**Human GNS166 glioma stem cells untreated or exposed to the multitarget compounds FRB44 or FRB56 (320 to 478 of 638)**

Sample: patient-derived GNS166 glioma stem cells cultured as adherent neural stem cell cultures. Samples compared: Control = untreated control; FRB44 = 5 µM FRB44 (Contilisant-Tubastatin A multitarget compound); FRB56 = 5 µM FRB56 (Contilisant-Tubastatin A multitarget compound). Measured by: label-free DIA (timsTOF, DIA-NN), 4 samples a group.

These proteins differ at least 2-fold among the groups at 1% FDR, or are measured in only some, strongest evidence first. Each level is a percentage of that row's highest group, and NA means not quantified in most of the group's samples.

- HPCAL1 | Control = 43, FRB44 = 88, FRB56 = 100
- VCAN | Control = 100, FRB44 = 45, FRB56 = 40
- KLHL4 | Control = 100, FRB44 = 53, FRB56 = 46
- SYN1 | Control = 32, FRB44 = 92, FRB56 = 100
- HCFC1 | Control = 100, FRB44 = 41, FRB56 = 42
- VMP1 | Control = 45, FRB44 = 92, FRB56 = 100
- CCDC14 | Control = 100, FRB44 = 53, FRB56 = 33
- KIF3A | Control = 40, FRB44 = 82, FRB56 = 100
- GPX8 | Control = 100, FRB44 = 49, FRB56 = 41
- MAN2A2 | Control = 100, FRB44 = 56, FRB56 = 42
- CORO7 | Control = 45, FRB44 = 100, FRB56 = 90
- ANKZF1 | Control = 49, FRB44 = 91, FRB56 = 100
- SAMD9 | Control = 47, FRB44 = 95, FRB56 = 100
- ZWINT | Control = 100, FRB44 = 33, FRB56 = 39
- ARMCX4 | Control = 42, FRB44 = 97, FRB56 = 100
- RAB5C | Control = 41, FRB44 = 91, FRB56 = 100
- RAP2B | Control = 40, FRB44 = 99, FRB56 = 100
- EHMT2 | Control = 100, FRB44 = 51, FRB56 = 48
- PSRC1 | Control = 100, FRB44 = 46, FRB56 = 42
- USP9X | Control = 47, FRB44 = 95, FRB56 = 100
- DPYSL5 | Control = 41, FRB44 = 100, FRB56 = 81
- SESN2 | Control = 39, FRB44 = 79, FRB56 = 100
- GDE1 | Control = 43, FRB44 = 91, FRB56 = 100
- ZNF512B | Control = 100, FRB44 = 39, FRB56 = 38
- JPH1 | Control = 44, FRB44 = 100, FRB56 = 89
- MLLT3 | Control = 35, FRB44 = 76, FRB56 = 100
- FRA10AC1 | Control = 43, FRB44 = 87, FRB56 = 100
- MAPKAPK5 | Control = 43, FRB44 = 100, FRB56 = 79
- TXNDC17 | Control = 38, FRB44 = 91, FRB56 = 100
- YEATS2 | Control = 100, FRB44 = 34, FRB56 = 28
- PLS1 | Control = 48, FRB44 = 100, FRB56 = 96
- SLC7A11 | Control = 100, FRB44 = 40, FRB56 = 34
- CORO2A | Control = 47, FRB44 = 100, FRB56 = 88
- EFNB1 | Control = 39, FRB44 = 77, FRB56 = 100
- RMND1 | Control = 47, FRB44 = 100, FRB56 = 100
- SMG9 | Control = 100, FRB44 = 52, FRB56 = 46
- SLC4A1AP | Control = 100, FRB44 = 48, FRB56 = 53
- FKBP14 | Control = 45, FRB44 = 75, FRB56 = 100
- RGS12 | Control = 100, FRB44 = 31, FRB56 = 43
- DHRSX | Control = 100, FRB44 = 44, FRB56 = 42
- ZNF787 | Control = 100, FRB44 = 37, FRB56 = 37
- TMBIM6 | Control = 100, FRB44 = 36, FRB56 = 36
- CDC42EP1 | Control = 100, FRB44 = 42, FRB56 = 43
- CYP2U1 | Control = 44, FRB44 = 89, FRB56 = 100
- SFSWAP | Control = 100, FRB44 = 43, FRB56 = 56
- B4GALNT1 | Control = 100, FRB44 = 37, FRB56 = 39
- BIRC5 | Control = 32, FRB44 = 86, FRB56 = 100
- HOOK1 | Control = 42, FRB44 = 100, FRB56 = 96
- NCOR1 | Control = 100, FRB44 = 45, FRB56 = 46
- PTPN14 | Control = 100, FRB44 = 64, FRB56 = 45
- BRCA1 | Control = 100, FRB44 = 31, FRB56 = 33
- PIP4K2A | Control = 44, FRB44 = 94, FRB56 = 100
- FPGT | Control = 47, FRB44 = 100, FRB56 = 96
- APOBEC3B | Control = 100, FRB44 = 52, FRB56 = 45
- IRAK1 | Control = 100, FRB44 = 49, FRB56 = 50
- FZD2 | Control = 100, FRB44 = 49, FRB56 = 36
- CLYBL | Control = 45, FRB44 = 90, FRB56 = 100
- SMARCB1 | Control = 100, FRB44 = 47, FRB56 = 46
- SDC4 | Control = 36, FRB44 = 100, FRB56 = 93
- PPP1CC | Control = 34, FRB44 = 97, FRB56 = 100
- JADE1 | Control = 100, FRB44 = 44, FRB56 = 35
- PARP14 | Control = 100, FRB44 = 52, FRB56 = 46
- ABHD2 | Control = 36, FRB44 = 63, FRB56 = 100
- ZNF24 | Control = 100, FRB44 = 38, FRB56 = 31
- EP300 | Control = 100, FRB44 = 46, FRB56 = 43
- TGFB2 | Control = 100, FRB44 = 96, FRB56 = 46
- QRICH1 | Control = 100, FRB44 = 47, FRB56 = 49
- MLF1 | Control = 35, FRB44 = 76, FRB56 = 100
- GEM | Control = 36, FRB44 = 71, FRB56 = 100
- ECPAS | Control = 100, FRB44 = 51, FRB56 = 49
- ARID2 | Control = 100, FRB44 = 55, FRB56 = 45
- SIN3B | Control = 100, FRB44 = 41, FRB56 = 52
- RBMXL1 | Control = 33, FRB44 = 100, FRB56 = 79
- SLC30A6 | Control = 100, FRB44 = 39, FRB56 = 40
- CBR1 | Control = 48, FRB44 = 97, FRB56 = 100
- EHD3 | Control = 45, FRB44 = 92, FRB56 = 100
- LGALS8 | Control = 100, FRB44 = 56, FRB56 = 42
- THEM6 | Control = 50, FRB44 = 100, FRB56 = 91
- PARP2 | Control = 100, FRB44 = 35, FRB56 = 44
- NCAPG | Control = 100, FRB44 = 52, FRB56 = 49
- STK38L | Control = 48, FRB44 = 93, FRB56 = 100
- UFC1 | Control = 100, FRB44 = 44, FRB56 = 40
- CLIC4 | Control = 37, FRB44 = 100, FRB56 = 83
- CSNK1D | Control = 100, FRB44 = 41, FRB56 = 36
- HS1BP3 | Control = 49, FRB44 = 96, FRB56 = 100
- RAB3IP | Control = 48, FRB44 = 97, FRB56 = 100
- TACO1 | Control = 100, FRB44 = 43, FRB56 = 47
- SLC30A1 | Control = 49, FRB44 = 82, FRB56 = 100
- TPMT | Control = 49, FRB44 = 100, FRB56 = 98
- ANXA5 | Control = 37, FRB44 = 94, FRB56 = 100
- MKNK1 | Control = 46, FRB44 = 89, FRB56 = 100
- MED28 | Control = 100, FRB44 = 43, FRB56 = 38
- TIMM21 | Control = 33, FRB44 = 93, FRB56 = 100
- PUM2 | Control = 100, FRB44 = 49, FRB56 = 41
- CDC37 | Control = 33, FRB44 = 85, FRB56 = 100
- STAT1 | Control = 45, FRB44 = 85, FRB56 = 100
- GPC6 | Control = 100, FRB44 = 58, FRB56 = 38
- MYL12A | Control = 34, FRB44 = 100, FRB56 = 89
- ADGRV1 | Control = 45, FRB44 = 97, FRB56 = 100
- ERBB2 | Control = 100, FRB44 = 58, FRB56 = 44
- PDE1C | Control = 100, FRB44 = 56, FRB56 = 48
- EEPD1 | Control = 45, FRB44 = 86, FRB56 = 100
- UBLCP1 | Control = 45, FRB44 = 100, FRB56 = 95
- MELK | Control = 100, FRB44 = 49, FRB56 = 43
- DLG5 | Control = 100, FRB44 = 52, FRB56 = 46
- P3H2 | Control = 35, FRB44 = 100, FRB56 = 70
- ZYX | Control = 100, FRB44 = 41, FRB56 = 48
- CENPL | Control = 100, FRB44 = 34, FRB56 = NA
- CCDC124 | Control = 40, FRB44 = 96, FRB56 = 100
- PLEKHA1 | Control = 44, FRB44 = 100, FRB56 = 97
- DIABLO | Control = 40, FRB44 = 86, FRB56 = 100
- ALDOC | Control = 41, FRB44 = 72, FRB56 = 100
- DUSP11 | Control = 100, FRB44 = 40, FRB56 = 45
- RAB33B | Control = 47, FRB44 = 100, FRB56 = 91
- ACAT2 | Control = 100, FRB44 = 41, FRB56 = 42
- POLR3G | Control = 33, FRB44 = 81, FRB56 = 100
- CFAP298 | Control = 45, FRB44 = 97, FRB56 = 100
- EGFR | Control = 100, FRB44 = 63, FRB56 = 45
- LMBRD2 | Control = 35, FRB44 = 85, FRB56 = 100
- PI4KB | Control = 100, FRB44 = 38, FRB56 = 41
- AP2S1 | Control = 37, FRB44 = 93, FRB56 = 100
- ZNF574 | Control = 100, FRB44 = 35, FRB56 = 48
- CEP20 | Control = 100, FRB44 = 38, FRB56 = 41
- CCDC137 | Control = 100, FRB44 = 50, FRB56 = 39
- BCAM | Control = 50, FRB44 = 92, FRB56 = 100
- CPEB2 | Control = 100, FRB44 = 50, FRB56 = 38
- PTPN9 | Control = 100, FRB44 = 54, FRB56 = 48
- LRRC8D | Control = 100, FRB44 = 50, FRB56 = 49
- CENPA | Control = 100, FRB44 = 36, FRB56 = 42
- FLYWCH2 | Control = 42, FRB44 = 83, FRB56 = 100
- OMA1 | Control = 46, FRB44 = 100, FRB56 = 99
- IFRD2 | Control = 100, FRB44 = 47, FRB56 = 41
- THAP11 | Control = 100, FRB44 = 38, FRB56 = 36
- EIF1AX | Control = 37, FRB44 = 90, FRB56 = 100
- FANCA | Control = 100, FRB44 = 80, FRB56 = 35
- FKBP5 | Control = 37, FRB44 = 100, FRB56 = 99
- GALM | Control = 40, FRB44 = 92, FRB56 = 100
- NR3C1 | Control = 100, FRB44 = 60, FRB56 = 49
- FAM111A | Control = 100, FRB44 = 56, FRB56 = 46
- TMEM175 | Control = 35, FRB44 = 92, FRB56 = 100
- KCTD4 | Control = 100, FRB44 = 76, FRB56 = 47
- SPOP | Control = 100, FRB44 = 48, FRB56 = 50
- SMARCD2 | Control = 100, FRB44 = 45, FRB56 = 50
- IQCJ-SCHIP1/SCHIP1 | Control = 100, FRB44 = 46, FRB56 = 37
- POLR3D | Control = 100, FRB44 = 38, FRB56 = 48
- SORBS1 | Control = 41, FRB44 = 82, FRB56 = 100
- AKAP12 | Control = 40, FRB44 = 100, FRB56 = 77
- C8orf82 | Control = 100, FRB44 = 44, FRB56 = 50
- NEK6 | Control = 100, FRB44 = 54, FRB56 = 42
- GSTM3 | Control = 41, FRB44 = 100, FRB56 = 90
- ALAD | Control = 47, FRB44 = 95, FRB56 = 100
- SHISA4 | Control = 100, FRB44 = 62, FRB56 = 39
- NUP50 | Control = 100, FRB44 = 46, FRB56 = 46
- PEX14 | Control = 100, FRB44 = 49, FRB56 = 52
- QSER1 | Control = 100, FRB44 = 61, FRB56 = 47
- RXRA | Control = 100, FRB44 = 47, FRB56 = 42
- MIA3 | Control = 44, FRB44 = 87, FRB56 = 100
- MED15 | Control = 100, FRB44 = 41, FRB56 = 47
- UBL5 | Control = 38, FRB44 = 100, FRB56 = 80